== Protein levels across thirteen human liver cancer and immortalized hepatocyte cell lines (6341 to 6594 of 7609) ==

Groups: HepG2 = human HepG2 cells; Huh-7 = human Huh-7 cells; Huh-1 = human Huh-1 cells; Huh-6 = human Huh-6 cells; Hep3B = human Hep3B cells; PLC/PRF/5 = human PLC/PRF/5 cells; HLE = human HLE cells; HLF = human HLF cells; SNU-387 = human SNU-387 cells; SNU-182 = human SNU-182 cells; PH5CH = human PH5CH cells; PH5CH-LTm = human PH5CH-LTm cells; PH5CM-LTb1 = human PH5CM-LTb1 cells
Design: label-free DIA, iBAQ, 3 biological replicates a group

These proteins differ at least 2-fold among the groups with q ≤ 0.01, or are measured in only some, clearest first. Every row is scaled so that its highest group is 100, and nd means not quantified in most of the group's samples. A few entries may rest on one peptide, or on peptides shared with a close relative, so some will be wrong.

gene name,HepG2,Huh-7,Huh-1,Huh-6,Hep3B,PLC/PRF/5,HLE,HLF,SNU-387,SNU-182,PH5CH,PH5CH-LTm,PH5CM-LTb1
TFPT,58,42,74,43,52,34,27,59,27,56,83,100,92
COX5A,24,61,45,17,50,23,49,16,83,45,72,93,100
SCG2,nd,nd,nd,nd,nd,nd,nd,nd,100,nd,nd,15,nd
ZCCHC8,75,74,35,63,100,74,96,78,67,54,89,91,99
RMDN1,74,62,40,73,80,65,51,53,71,100,70,76,80
MRPS16,100,46,75,70,56,50,61,49,52,69,90,88,90
RNASE10,nd,nd,93,46,nd,nd,100,42,nd,29,nd,nd,nd
RUFY1,54,44,55,92,66,53,76,56,91,100,67,96,89
CDK7,53,60,79,60,70,58,74,93,36,64,61,84,100
TASOR2,50,72,79,35,59,25,53,37,59,48,82,96,100
EXOC1,57,46,55,41,95,90,79,78,93,100,75,66,54
LARP7,96,70,69,46,87,76,62,71,66,64,94,100,99
VAT1,97,49,55,74,85,97,100,86,98,48,69,80,73
PDGFC,nd,nd,nd,nd,nd,nd,83,49,100,83,17,nd,33
VTI1B,58,65,51,53,40,48,58,57,100,78,73,83,74
MT-ND2,100,37,51,48,18,49,28,34,26,46,16,nd,nd
PPP2R5B,30,45,32,55,100,59,84,83,78,69,57,75,75
EIF2B3,75,66,96,90,48,66,100,89,88,73,58,79,68
GRM5,nd,nd,nd,nd,nd,100,nd,14,nd,13,nd,nd,nd
FAM98B,73,67,98,45,93,66,63,62,80,74,72,97,100
GSK3A,46,48,55,40,59,84,95,85,55,100,59,62,67
EXPH5,22,82,24,28,100,25,25,11,30,44,19,nd,nd
C5orf22,69,56,54,38,89,36,37,34,61,92,100,61,71
LAMTOR3,92,64,68,88,53,100,67,81,41,100,53,15,17
HMBOX1,55,100,nd,19,34,nd,nd,nd,nd,nd,33,48,83
MYO18A,63,100,88,44,87,49,36,60,48,40,45,49,37
TMEM168,34,80,58,28,28,75,23,20,100,nd,13,nd,nd
PHF10,100,38,53,71,40,49,46,39,23,73,42,30,25
ERCC5,100,41,42,50,80,76,29,32,48,45,26,44,29
SYTL5,nd,26,nd,nd,nd,nd,nd,nd,14,100,nd,nd,nd
MIF,69,34,99,63,100,80,59,57,75,72,49,45,32
IRAK2,42,13,23,nd,71,62,77,85,100,nd,8,15,9
OSBPL9,69,59,100,89,66,49,90,88,97,82,64,77,77
VAT1L,nd,nd,nd,nd,nd,100,nd,nd,nd,18,nd,nd,nd
ZNF428,45,98,52,24,100,31,58,50,44,92,48,89,33
Q6ZSR9,48,89,69,78,78,44,70,62,100,100,71,70,60
ZC3H6,nd,71,nd,73,27,nd,nd,nd,37,100,63,7,nd
CWC27,60,59,63,56,54,40,100,76,61,57,60,85,81
LRRC7,nd,14,51,nd,9,13,88,100,7,11,nd,nd,nd
FAM219A,nd,nd,nd,nd,nd,nd,nd,nd,100,33,10,nd,nd
TUT4,42,100,49,84,49,46,65,63,28,67,34,35,41
IMMT,89,59,78,74,74,94,50,53,100,75,76,91,96
EXOSC8,75,67,93,46,100,30,86,55,47,64,85,98,92
CD200,nd,nd,nd,nd,nd,nd,nd,nd,70,100,25,nd,nd
ARFGEF1,56,68,43,68,34,100,48,54,20,52,46,59,52
HTATSF1,56,57,55,53,42,43,56,49,100,58,64,62,61
UBE2D3,18,59,43,48,58,41,46,40,40,71,74,100,99
TFAM,98,71,85,74,71,55,69,52,42,58,100,70,71
SRSF6,61,73,61,65,71,44,58,61,58,57,70,100,87
PI4K2B,85,98,24,62,70,44,79,100,43,57,26,33,18
PKMYT1,9,10,82,27,38,40,100,98,67,24,88,33,60
ACOT4,nd,29,63,nd,100,nd,nd,nd,nd,nd,18,nd,nd
KPNA6,53,61,58,81,48,48,99,92,100,65,51,75,77
RCOR3,78,94,74,83,72,44,51,57,62,77,85,94,100
MTNAP1,71,63,43,29,66,43,63,49,32,75,62,88,100
RXRA,94,92,100,81,93,38,36,36,58,42,57,74,51
SMAP,43,66,38,47,100,22,76,44,51,60,70,59,67
LETMD1,87,33,65,56,58,92,85,100,76,60,49,71,86
TOMM40L,100,nd,49,22,36,nd,nd,nd,nd,nd,nd,nd,nd
KBTBD7,34,100,28,nd,20,25,nd,38,nd,nd,25,nd,nd
NUDT2,53,37,65,66,30,69,70,100,69,65,36,42,26
GNPTAB,46,65,33,48,53,98,57,37,72,25,100,nd,15
SEC61A2,67,100,33,84,50,76,43,41,67,55,45,49,39
GPBP1,44,100,95,83,89,47,83,94,47,27,89,94,96
GTPBP4,92,43,82,90,51,99,97,100,49,43,73,64,80
RECQL,39,45,49,47,50,85,66,62,100,56,51,69,72
HSD11B2,14,62,nd,nd,100,nd,nd,nd,nd,nd,nd,nd,nd
LDOC1,nd,nd,nd,26,100,nd,80,78,nd,55,38,46,42
ZFAND2B,83,63,65,93,48,84,37,100,79,19,48,46,22
PEAK1,12,29,42,25,37,27,45,35,56,61,54,100,61
CDK13,79,30,51,80,100,59,23,58,29,55,70,61,58
NUBP2,100,41,69,48,54,55,71,72,68,67,69,45,53
JARID2,60,nd,16,65,100,30,nd,nd,24,95,21,nd,nd
PARVB,17,19,74,65,69,18,37,32,80,47,37,100,41
NRBP1,35,50,33,53,32,37,100,52,59,84,72,40,44
SKIC3,60,48,89,54,55,81,74,55,100,83,36,39,36
CLCN7,74,37,58,46,51,87,66,73,64,84,78,97,100
MRPL24,88,53,100,69,46,56,56,57,47,47,50,49,66
TBC1D22B,78,34,19,45,88,100,80,84,50,58,98,86,79
ISCU,100,55,79,85,47,91,79,60,34,51,45,65,48
POLR3B,100,45,46,44,49,41,45,47,17,58,52,46,62
IL13RA2,nd,nd,nd,nd,nd,nd,13,nd,100,nd,nd,nd,nd
ATR,20,53,41,29,50,20,85,100,19,31,34,37,29
SF3B4,58,60,67,50,100,54,80,75,75,46,71,99,84
COX4I1,85,83,100,67,73,97,49,37,54,77,65,78,74
VAPB,44,49,54,71,50,49,60,43,76,87,81,87,100
UBE2O,72,65,69,50,31,55,100,51,48,72,44,39,33
TXNL4B,67,65,100,62,29,18,56,56,nd,38,67,56,70
DDX5,73,74,79,81,67,69,68,71,48,66,81,100,96
PCBP4,30,67,nd,43,100,nd,nd,nd,nd,82,55,nd,nd
BORCS6,37,59,47,73,81,56,63,52,100,30,84,74,93
INTS14,94,83,92,97,94,100,60,48,43,55,91,31,39
ARHGEF7,62,42,45,54,61,56,25,57,96,100,61,55,57
MRPL57,100,54,90,71,63,53,56,49,40,34,29,25,28
INTS10,62,44,33,63,56,49,49,55,75,66,78,80,100
C1GALT1C1,88,47,33,96,67,100,46,54,23,11,38,nd,24
ARHGAP19,nd,63,29,48,37,32,44,72,nd,nd,100,49,90
TXNDC17,45,62,100,54,69,66,55,67,64,46,54,76,75
UEVLD,29,44,55,35,25,100,83,81,22,35,42,25,23
HEXIM2,100,20,29,53,25,47,25,23,15,26,21,11,18
LMAN2L,100,57,37,64,48,72,32,48,61,97,51,34,48
GZF1,57,86,40,100,39,15,43,47,39,19,37,41,44
NCOA6,68,100,59,77,82,42,58,62,36,49,78,28,30
XPOT,66,46,100,55,66,60,74,76,76,78,68,79,78
FBXL8,43,14,18,27,nd,13,16,16,100,18,nd,nd,nd
RABGGTB,54,71,91,60,43,73,51,49,100,48,55,66,65
INTS6,94,75,69,71,85,43,80,69,49,41,100,85,85
CBR4,100,58,40,54,99,58,22,67,42,22,39,33,36
ZDHHC13,54,40,39,35,100,42,33,43,90,72,65,54,59
ACTR10,44,63,56,43,43,66,100,84,94,59,71,51,55
FAM3B,17,nd,nd,100,nd,nd,nd,nd,nd,nd,nd,nd,nd
PPP1R21,63,36,35,87,72,71,68,76,82,100,42,49,41
STRIP1,88,80,42,60,61,55,100,87,99,78,63,69,72
AP5S1,32,46,81,42,74,100,55,73,9,43,68,17,nd
KRAS,51,76,40,63,60,45,63,55,100,60,56,67,65
LSM6,65,67,39,58,64,58,65,71,70,62,80,100,94
DFFA,39,49,56,45,38,31,100,51,46,65,68,82,70
ACD,56,56,14,30,21,48,74,100,72,34,32,43,9
RPS19,84,88,83,92,80,81,96,100,61,91,91,53,49
SUGP2,31,100,25,28,52,41,38,40,40,45,35,47,21
GAK,47,96,54,59,100,72,93,68,43,69,74,70,74
STAMBP,76,50,84,67,75,86,63,72,64,100,44,27,25
MNAT1,56,63,100,61,76,66,91,82,44,50,79,99,98
CSNK2B,100,57,67,81,78,77,99,86,44,72,85,78,76
RBMX,59,79,48,69,78,49,77,69,72,65,81,100,83
BIRC6,52,40,42,100,35,70,50,51,50,72,53,36,51
RUSC1,38,23,100,26,38,53,52,59,25,22,34,45,56
LCT,96,100,nd,69,72,nd,22,23,55,nd,45,nd,nd
HSPBAP1,26,16,9,100,25,nd,25,27,23,14,21,nd,nd
ZC3HC1,84,75,69,54,100,66,51,46,55,68,73,83,78
CTR9,80,78,93,91,100,94,96,100,45,78,97,94,93
ARGLU1,74,59,43,71,94,71,39,47,58,66,84,99,100
PXDC1,18,nd,44,nd,nd,8,57,51,100,92,60,nd,nd
HAUS1,40,89,27,51,70,27,100,93,35,34,93,46,40
RAB5A,86,77,91,77,76,98,56,81,62,100,51,39,45
PPP6R3,39,79,45,48,100,61,46,55,94,41,59,42,46
CUL2,55,66,87,78,38,69,68,95,67,66,96,95,100
ZNF593,69,48,42,91,44,46,100,59,34,30,61,50,42
C19orf47,53,64,54,52,74,88,100,78,29,44,49,100,64
COQ10B,43,nd,18,21,nd,21,nd,33,nd,23,70,100,99
HNRNPA1,88,94,100,83,65,89,73,81,34,70,56,63,67
CC2D2A,20,39,15,29,9,nd,58,100,nd,26,65,13,nd
RIN2,28,73,17,98,8,40,33,29,100,47,49,96,80
NOL8,89,70,100,88,59,60,45,40,30,64,92,48,61
FXYD2,23,nd,nd,nd,23,100,nd,nd,nd,nd,nd,nd,nd
RPP38,74,41,100,77,70,88,60,61,57,65,74,72,85
SYNRG,49,74,88,42,100,50,81,70,41,44,71,87,78
UBE2E2,nd,nd,56,87,52,52,100,55,18,74,55,76,64
MOB4,100,100,48,51,40,81,85,100,43,75,50,50,50
TNS1,30,55,36,41,30,47,30,37,100,87,48,65,59
C19orf25,24,98,100,28,83,13,53,52,70,39,69,21,16
ZPR1,29,35,35,42,41,23,100,44,44,41,44,56,56
LGALS8,92,47,86,89,52,100,23,41,24,20,25,26,25
RPL32,91,62,81,88,65,100,75,93,32,73,49,34,41
TRIM15,82,nd,27,24,100,nd,nd,nd,nd,nd,nd,nd,nd
TYW5,72,77,27,61,65,86,84,93,66,100,65,71,92
NAA35,52,56,100,77,45,69,48,56,42,63,52,60,73
SYNJ2BP,98,70,63,52,31,89,53,58,49,100,81,36,46
NARF,49,83,100,54,83,52,75,53,37,24,41,48,54
COX19,100,39,27,55,85,42,39,46,34,78,66,78,77
TMEM214,96,41,39,81,34,100,54,54,77,62,65,39,39
UNK,60,44,58,23,51,25,100,44,92,89,77,64,64
TRAPPC13,18,23,58,28,33,61,77,100,44,42,65,43,69
PRODH2,71,nd,46,nd,nd,100,nd,nd,nd,nd,nd,nd,nd
CPSF7,50,82,62,61,58,45,59,46,44,100,60,73,80
PPP4R1,48,73,56,45,53,73,92,100,80,90,62,68,65
ORC4,100,52,42,53,35,60,50,52,9,65,52,11,10
NPM2,98,100,nd,15,nd,nd,nd,nd,nd,nd,nd,nd,nd
ZYG11B,48,62,70,45,49,70,89,95,40,100,77,21,40
GDF6,nd,nd,nd,nd,nd,nd,nd,nd,nd,100,52,23,8
RABL3,54,55,78,52,95,59,24,24,100,87,67,93,83
RAPGEF1,23,80,39,77,44,44,52,51,100,30,14,32,43
BPTF,100,70,82,61,93,93,86,98,32,66,68,63,58
SRP19,100,60,88,83,47,81,89,80,56,77,46,42,40
SSNA1,16,100,27,87,64,47,91,52,40,29,81,67,38
NDUFAF2,28,15,22,11,9,16,48,16,49,23,16,20,100
WDR37,66,27,100,40,26,40,16,36,41,72,39,16,36
MRPL20,100,37,60,71,61,60,39,46,41,49,53,76,99
PRR14,72,31,35,25,58,36,39,63,100,nd,54,83,80
TBK1,47,64,100,43,51,86,86,72,83,53,63,65,66
DMAP1,74,86,93,79,76,48,56,61,52,49,82,100,96
CLEC16A,57,nd,nd,30,19,12,33,33,100,61,45,45,20
WBP11,72,97,66,74,77,98,100,78,51,28,76,50,52
BABAM1,50,68,43,61,46,61,57,52,71,100,82,75,69
MTX1,100,70,89,94,100,98,69,69,69,82,49,54,69
RRAGB,55,39,49,90,52,82,90,100,83,83,53,61,72
PUM1,77,80,70,100,80,42,76,71,77,69,75,78,82
EIF4G3,44,57,52,54,62,63,73,59,59,70,82,100,92
NCK1,42,59,59,96,51,54,53,47,100,61,55,67,64
PABPN1,100,74,91,64,80,46,74,73,72,49,68,80,86
ERBB3,58,33,31,32,60,100,29,16,nd,nd,32,nd,nd
RRP7A,83,45,93,100,63,78,62,64,37,61,54,47,58
AMBRA1,85,42,100,94,20,65,36,33,nd,51,25,62,75
NEBL,54,46,31,91,51,100,21,41,94,65,51,65,47
PGAM1,58,65,69,89,41,100,97,82,77,50,86,67,81
PLXNA1,62,66,53,100,69,58,32,52,59,82,50,27,34
DHX40,72,27,24,35,47,53,33,60,23,100,23,40,33
MRPL55,100,67,87,72,59,68,61,58,36,60,62,31,37
BAG4,36,100,19,43,51,52,42,21,21,18,80,49,69
NCOA3,55,32,71,51,32,61,100,73,40,50,57,57,60
ROBO1,67,59,73,100,46,84,49,34,19,60,41,15,17
ARMC10,21,26,39,22,32,34,18,23,100,49,25,14,13
YPEL5,59,65,33,30,75,60,54,100,60,92,55,83,79
CLDN4,35,nd,100,74,nd,nd,nd,nd,51,nd,nd,nd,nd
ZC3H10,nd,27,57,21,21,63,100,100,nd,nd,35,51,66
BAG1,71,64,100,54,89,74,29,15,46,69,26,14,nd
TTC13,50,61,21,89,76,100,55,54,65,72,57,74,64
GPAT4,36,84,63,64,40,92,43,46,25,40,74,100,84
BCAS2,55,79,57,52,81,33,76,56,69,95,96,100,92
CSTF1,76,52,86,72,67,45,77,100,47,84,74,79,79
ANKRD17,58,42,82,71,91,59,57,51,34,82,86,100,92
PDK2,91,91,31,31,20,100,15,28,32,94,44,76,38
ZC3H15,68,75,100,74,72,81,87,82,53,50,69,70,68
LPP,65,57,40,62,51,50,38,63,100,48,55,42,47
ATP5MF,100,67,70,60,59,51,42,42,34,52,40,42,43
RCN3,nd,nd,nd,nd,nd,100,nd,nd,16,nd,23,nd,15
TOR1A,46,59,43,84,60,59,33,45,55,100,71,53,38
PABPC1,64,84,79,64,84,64,83,67,50,89,87,93,100
UBQLN4,46,99,68,29,100,30,74,42,63,42,82,75,72
RBM6,81,86,72,95,99,100,91,81,43,78,60,90,79
GMPPA,64,84,92,80,50,100,67,79,74,45,61,43,41
KLHL12,19,35,28,51,34,27,78,74,30,46,49,93,100
HSPE1,100,72,54,51,72,63,45,35,63,52,52,66,59
RGS3,42,72,33,81,26,nd,12,nd,22,100,26,54,44
RNF185,60,89,45,44,96,82,72,53,100,19,56,73,61
HMGN1,30,95,16,47,69,53,45,63,20,62,99,100,95
B3GNT9,nd,nd,nd,nd,nd,15,nd,nd,100,nd,nd,nd,nd
MGARP,nd,nd,nd,nd,nd,nd,93,100,nd,nd,40,21,18
RETREG3,86,59,52,54,52,57,49,60,100,88,42,54,58
ZNF24,82,85,60,35,66,33,62,88,61,72,83,100,79
AZI2,24,18,26,23,23,16,52,26,100,20,23,18,28
CAMKMT,87,25,26,100,50,44,78,65,nd,72,26,75,71
AKTIP,80,51,51,63,25,87,100,65,nd,67,nd,nd,34
AP1B1,74,93,59,67,100,64,40,61,70,57,52,54,52
STAM,55,37,37,48,50,41,68,47,100,35,52,54,49
GNPDA2,20,40,42,49,47,35,23,23,30,100,20,23,30
ORMDL3,100,88,59,57,85,59,53,54,65,100,67,45,50
HDLBP,100,71,48,54,65,60,41,65,100,67,52,56,53
MIIP,39,48,52,100,25,32,39,19,nd,60,38,34,51
CNOT6L,97,56,40,18,46,49,41,45,64,43,77,97,100
S1PR3,nd,46,nd,nd,nd,nd,nd,nd,100,28,45,96,nd
VEZF1,56,39,29,48,32,nd,61,45,100,41,82,nd,nd
ZDHHC18,40,48,23,60,nd,nd,100,96,46,35,34,nd,nd
WASHC2A,40,57,73,51,42,61,100,64,75,66,78,83,81
EIF5A,42,46,100,48,49,55,27,56,25,36,47,44,50
RELCH,61,74,34,56,48,71,82,73,81,71,63,100,100
CXXC1,95,54,51,56,100,56,71,62,40,72,74,91,68
LCMT1,100,41,66,72,57,94,84,72,61,88,61,54,55
DDX39A,35,75,50,49,100,98,43,81,30,38,92,65,78
SLC9A8,70,nd,61,66,nd,100,nd,32,35,69,nd,nd,nd
HM13,81,71,74,100,40,99,46,56,88,48,40,55,60
HLTF,51,70,65,77,32,47,73,82,100,53,93,96,95
KATNB1,86,75,65,33,66,46,100,72,37,99,87,81,70
FASTKD3,90,21,60,24,41,24,59,20,36,47,100,84,nd